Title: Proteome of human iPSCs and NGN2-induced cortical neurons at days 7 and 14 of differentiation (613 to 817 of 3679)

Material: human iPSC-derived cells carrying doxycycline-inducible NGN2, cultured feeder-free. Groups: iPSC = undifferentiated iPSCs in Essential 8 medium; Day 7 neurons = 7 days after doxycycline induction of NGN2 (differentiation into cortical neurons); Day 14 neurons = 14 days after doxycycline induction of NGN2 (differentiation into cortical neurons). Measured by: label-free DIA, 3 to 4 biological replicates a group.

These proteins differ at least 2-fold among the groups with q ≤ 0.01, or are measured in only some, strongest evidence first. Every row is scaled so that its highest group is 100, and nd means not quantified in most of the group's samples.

symbol,name,iPSC,Day 7 neurons,Day 14 neurons
UTRN,Utrophin,100,19,29
DTX3,Probable E3 ubiquitin-protein ligase DTX3,14,82,100
AGAP1,"Arf-GAP with GTPase, ANK repeat and PH domain-containing protein 1",18,92,100
PCDHA4,Protocadherin alpha-4,15,52,100
CDS2,Phosphatidate cytidylyltransferase 2,21,100,99
CD200,OX-2 membrane glycoprotein,13,51,100
UTP14A,U3 small nucleolar RNA-associated protein 14 homolog A,100,26,21
ZIC5,Zinc finger protein ZIC 5,100,17,22
FHL1,Four and a half LIM domains protein 1,17,100,86
MSH2,DNA mismatch repair protein Msh2,100,22,29
CASKIN1,Caskin-1,16,50,100
NMT2,Glycylpeptide N-tetradecanoyltransferase 2,20,100,73
GGT7,Glutathione hydrolase 7,16,76,100
MAN2A1,Alpha-mannosidase 2,100,15,14
GMNN,Geminin,100,nd,6
NADK,NAD kinase,100,13,18
SINHCAF,SIN3-HDAC complex-associated factor,100,18,19
ZHX2,Zinc fingers and homeoboxes protein 2,100,10,26
POLD3,DNA polymerase delta subunit 3,100,16,34
ALDH5A1,"Succinate-semialdehyde dehydrogenase, mitochondrial",19,37,100
WASF1,Actin-binding protein WASF1,18,94,100
PDIA5,Protein disulfide-isomerase A5,21,100,75
DNMT1,DNA (cytosine-5)-methyltransferase 1,100,19,29
ARL6IP5,PRA1 family protein 3,21,90,100
SLIT2,Slit homolog 2 protein,13,100,72
ARSB,Arylsulfatase B,22,100,99
MGAT1,"Alpha-1,3-mannosyl-glycoprotein 2-beta-N-acetylglucosaminyltransferase",100,17,22
FBXL20,F-box/LRR-repeat protein 20,9,99,100
CNTN5,Contactin-5,nd,7,100
NCAM2,Neural cell adhesion molecule 2,nd,16,100
B3GAT3,Galactosylgalactosylxylosylprotein 3-beta-glucuronosyltransferase 3,20,100,97
C1GALT1,Glycoprotein-N-acetylgalactosamine 3-beta-galactosyltransferase 1,100,15,16
PRR36,Proline-rich protein 36,14,48,100
DST,Dystonin,20,100,51
NECAP1,Adaptin ear-binding coat-associated protein 1,21,100,98
FANCD2,Fanconi anemia group D2 protein,100,nd,17
CD63,CD63 antigen,12,55,100
MDC1,Mediator of DNA damage checkpoint protein 1,100,20,22
CADM1,Cell adhesion molecule 1,17,87,100
PLXNA1,Plexin-A1,23,68,100
LARP4,La-related protein 4,100,18,20
BIRC5,Baculoviral IAP repeat-containing protein 5,100,nd,12
CAP2,Adenylyl cyclase-associated protein 2,21,100,97
CYRIA,CYFIP-related Rac1 interactor A,21,81,100
SPOUT1,28S rRNA (uridine-N(3))-methyltransferase,100,22,26
PLS1,Plastin-1,100,11,9
HRAS,GTPase HRas,15,71,100
SLC6A6,Sodium- and chloride-dependent taurine transporter,100,18,24
NSD1,"Histone-lysine N-methyltransferase, H3 lysine-36 specific",100,21,23
KIF22,Kinesin-like protein KIF22,100,nd,12
PAFAH1B3,Platelet-activating factor acetylhydrolase IB subunit alpha1,17,75,100
MSH6,DNA mismatch repair protein Msh6,100,21,33
PGAP1,GPI inositol-deacylase,16,57,100
CHEK1,Serine/threonine-protein kinase Chk1,100,nd,14
HID1,Protein HID1,12,58,100
ACAP3,"Arf-GAP with coiled-coil, ANK repeat and PH domain-containing protein 3",7,100,99
COL18A1,Collagen alpha-1(XVIII) chain,100,nd,13
PBK,Lymphokine-activated killer T-cell-originated protein kinase,100,13,88
PIK3C2B,Phosphatidylinositol 4-phosphate 3-kinase C2 domain-containing subunit beta,19,100,87
DYNLT1,Dynein light chain Tctex-type 1,21,100,72
SCAMP5,Secretory carrier-associated membrane protein 5,9,62,100
CYFIP2,Cytoplasmic FMR1-interacting protein 2,19,71,100
ZC3H15,Zinc finger CCCH domain-containing protein 15,100,27,21
H1-10,Histone H1.10,19,86,100
SALL3,Sal-like protein 3,100,21,17
OBSL1,Obscurin-like protein 1,100,19,22
TUBA4A,Tubulin alpha-4A chain,19,100,78
SPC24,Kinetochore protein Spc24,100,13,44
INPP4A,Inositol polyphosphate-4-phosphatase type I A,19,95,100
SMC4,Structural maintenance of chromosomes protein 4,100,21,37
FKBP11,Peptidyl-prolyl cis-trans isomerase FKBP11,100,23,20
SLX9,Ribosome biogenesis protein SLX9 homolog,100,20,20
PDPK1,3-phosphoinositide-dependent protein kinase 1,20,95,100
HK2,Hexokinase-2,100,17,22
NOTCH1,Neurogenic locus notch homolog protein 1,100,nd,14
PSME3,Proteasome activator complex subunit 3,100,31,23
SH3GLB2,Endophilin-B2,23,100,76
NAAA,N-acylethanolamine-hydrolyzing acid amidase,13,100,83
RAVER1,Ribonucleoprotein PTB-binding 1,100,20,35
ALDH2,"Aldehyde dehydrogenase, mitochondrial",23,74,100
IGSF21,Immunoglobulin superfamily member 21,16,69,100
CHCHD6,MICOS complex subunit MIC25,20,85,100
STXBP5,Syntaxin-binding protein 5,12,100,86
CAMK1,Calcium/calmodulin-dependent protein kinase type 1,17,49,100
DGKA,Diacylglycerol kinase alpha,17,100,94
FGF12,Fibroblast growth factor 12,12,41,100
MPHOSPH10,U3 small nucleolar ribonucleoprotein protein MPP10,100,32,22
RABEP1,Rab GTPase-binding effector protein 1,21,100,96
YAP1,Transcriptional coactivator YAP1,100,nd,17
PTGIS,Prostacyclin synthase,100,9,13
DOCK11,Dedicator of cytokinesis protein 11,21,99,100
ANLN,Anillin,100,nd,5
FN3K,Fructosamine-3-kinase,18,67,100
DYNC1LI2,Cytoplasmic dynein 1 light intermediate chain 2,20,100,90
POLR1G,DNA-directed RNA polymerase I subunit RPA34,100,18,17
GABRA3,Gamma-aminobutyric acid receptor subunit alpha-3,34,15,100
DIMT1,Dimethyladenosine transferase,100,20,27
CASZ1,Zinc finger protein castor homolog 1,17,100,69
CASP3,Caspase-3,18,100,46
CLU,Clusterin,19,51,100
S100A11,Protein S100-A11,100,47,13
KIF23,Kinesin-like protein KIF23,100,nd,16
EIF4E3,Eukaryotic translation initiation factor 4E type 3,14,56,100
TUBA1A,Tubulin alpha-1A chain,21,96,100
ANKRD50,Ankyrin repeat domain-containing protein 50,19,72,100
PTPRS,Receptor-type tyrosine-protein phosphatase S,21,77,100
CTSV,Cathepsin L2,100,nd,13
DCXR,L-xylulose reductase,24,90,100
TSR1,Pre-rRNA-processing protein TSR1 homolog,100,21,27
CDCA5,Sororin,100,nd,17
TTC28,Tetratricopeptide repeat protein 28,22,100,97
ACTN1,Alpha-actinin-1,100,34,24
PLIN3,Perilipin-3,100,29,20
SULF2,Extracellular sulfatase Sulf-2,18,100,71
GALNT16,Polypeptide N-acetylgalactosaminyltransferase 16,17,58,100
SH3BGRL2,SH3 domain-binding glutamic acid-rich-like protein 2,16,78,100
NCAPG2,Condensin-2 complex subunit G2,100,20,30
NACC1,Nucleus accumbens-associated protein 1,100,24,24
CLTB,Clathrin light chain B,20,100,88
BPGM,Bisphosphoglycerate mutase,19,100,88
GNG4,Guanine nucleotide-binding protein G(I)/G(S)/G(O) subunit gamma-4,17,100,79
GNAQ,Guanine nucleotide-binding protein G(q) subunit alpha,21,79,100
ZNF512,Zinc finger protein 512,23,100,96
CAMK2B,Calcium/calmodulin-dependent protein kinase type II subunit beta,21,69,100
IQSEC1,IQ motif and SEC7 domain-containing protein 1,20,98,100
MAPK3,Mitogen-activated protein kinase 3,23,79,100
RAP1GAP,Rap1 GTPase-activating protein 1,15,39,100
CDCA8,Borealin,100,nd,13
PRKACB,cAMP-dependent protein kinase catalytic subunit beta,22,60,100
HVCN1,Voltage-gated hydrogen channel 1,100,17,21
PYGM,"Glycogen phosphorylase, muscle form",22,100,79
SHTN1,Shootin-1,20,70,100
ESPL1,Separin,100,nd,8
MECP2,Methyl-CpG-binding protein 2,23,100,90
GALK1,Galactokinase,24,100,84
PACS1,Phosphofurin acidic cluster sorting protein 1,21,69,100
NEK7,Serine/threonine-protein kinase Nek7,20,100,97
PI4K2B,Phosphatidylinositol 4-kinase type 2-beta,100,13,23
LINGO1,Leucine-rich repeat and immunoglobulin-like domain-containing nogo receptor-interacting protein 1,22,77,100
SERBP1,SERPINE1 mRNA-binding protein 1,100,27,20
RNASEH2A,Ribonuclease H2 subunit A,100,26,24
SERPINH1,Serpin H1,100,23,28
CRABP2,Cellular retinoic acid-binding protein 2,15,100,51
ARHGEF16,Rho guanine nucleotide exchange factor 16,100,8,22
ACADM,"Medium-chain specific acyl-CoA dehydrogenase, mitochondrial",25,93,100
NACA,"Nascent polypeptide-associated complex subunit alpha, muscle-specific form",100,32,24
NUP153,Nuclear pore complex protein Nup153,100,31,23
PFN2,Profilin-2,15,100,96
EPB41,Protein 4.1,20,100,51
MTREX,Exosome RNA helicase MTR4,100,27,24
TSPYL4,Testis-specific Y-encoded-like protein 4,20,96,100
CYLD,Ubiquitin carboxyl-terminal hydrolase CYLD,19,91,100
ZNF281,Zinc finger protein 281,100,23,24
AKT1,RAC-alpha serine/threonine-protein kinase,21,100,90
SRPK1,SRSF protein kinase 1,100,22,22
PDP1,"[Pyruvate dehydrogenase [acetyl-transferring]]-phosphatase 1, mitochondrial",25,100,95
ASTN1,Astrotactin-1,19,53,100
EIF2D,Eukaryotic translation initiation factor 2D,100,20,22
FAT3,Protocadherin Fat 3,18,74,100
CLYBL,"Citramalyl-CoA lyase, mitochondrial",17,100,89
RFC1,Replication factor C subunit 1,100,22,34
RIPOR1,Rho family-interacting cell polarization regulator 1,9,100,97
PSMG1,Proteasome assembly chaperone 1,100,26,25
PPIP5K1,Inositol hexakisphosphate and diphosphoinositol-pentakisphosphate kinase 1,23,87,100
C11orf98,Uncharacterized protein C11orf98,100,26,17
BCAS3,BCAS3 microtubule associated cell migration factor,17,100,85
SFXN3,Sideroflexin-3,nd,22,100
RNF170,E3 ubiquitin-protein ligase RNF170,19,93,100
LLGL2,LLGL scribble cell polarity complex component 2,100,17,16
SCCPDH,Saccharopine dehydrogenase-like oxidoreductase,14,66,100
TUBB2A,Tubulin beta-2A chain,20,94,100
ACSS2,"Acetyl-coenzyme A synthetase, cytoplasmic",19,100,74
WDFY3,WD repeat and FYVE domain-containing protein 3,24,100,96
MIS18A,Protein Mis18-alpha,100,nd,14
ZNF428,Zinc finger protein 428,20,100,92
ENC1,Ectoderm-neural cortex protein 1,12,100,35
CCDC93,Coiled-coil domain-containing protein 93,22,88,100
SHANK3,SH3 and multiple ankyrin repeat domains protein 3,9,nd,100
BCCIP,BRCA2 and CDKN1A-interacting protein,100,31,22
PALS1,Protein PALS1,100,14,43
MCAM,Cell surface glycoprotein MUC18,100,22,88
PARD3,Partitioning defective 3 homolog,100,24,25
KLHL14,Kelch-like protein 14,19,24,100
CPT1A,"Carnitine O-palmitoyltransferase 1, liver isoform",100,19,23
ITPR3,"Inositol 1,4,5-trisphosphate-gated calcium channel ITPR3",100,22,20
PACS2,Phosphofurin acidic cluster sorting protein 2,19,100,80
RPS6KA3,Ribosomal protein S6 kinase alpha-3,24,60,100
PTK7,Inactive tyrosine-protein kinase 7,100,25,31
CLSTN3,Calsyntenin-3,17,85,100
FHL2,Four and a half LIM domains protein 2,100,nd,15
FAR1,Fatty acyl-CoA reductase 1,100,22,20
TOLLIP,Toll-interacting protein,24,100,96
MAPK10,Mitogen-activated protein kinase 10,20,95,100
KCTD7,BTB/POZ domain-containing protein KCTD7,12,92,100
PREX2,"Phosphatidylinositol 3,4,5-trisphosphate-dependent Rac exchanger 2 protein",100,nd,14
XPR1,Solute carrier family 53 member 1,25,80,100
CKS2,Cyclin-dependent kinases regulatory subunit 2,100,nd,13
CRABP1,Cellular retinoic acid-binding protein 1,24,100,75
CDKN2AIPNL,CDKN2AIP N-terminal-like protein,100,31,16
RBKS,Ribokinase,13,100,94
COL6A2,Collagen alpha-2(VI) chain,100,17,22
KLC4,Kinesin light chain 4,24,100,94
PNP,Purine nucleoside phosphorylase,100,45,22
HPCAL1,Hippocalcin-like protein 1,21,71,100
STAG2,Cohesin subunit SA-2,100,23,25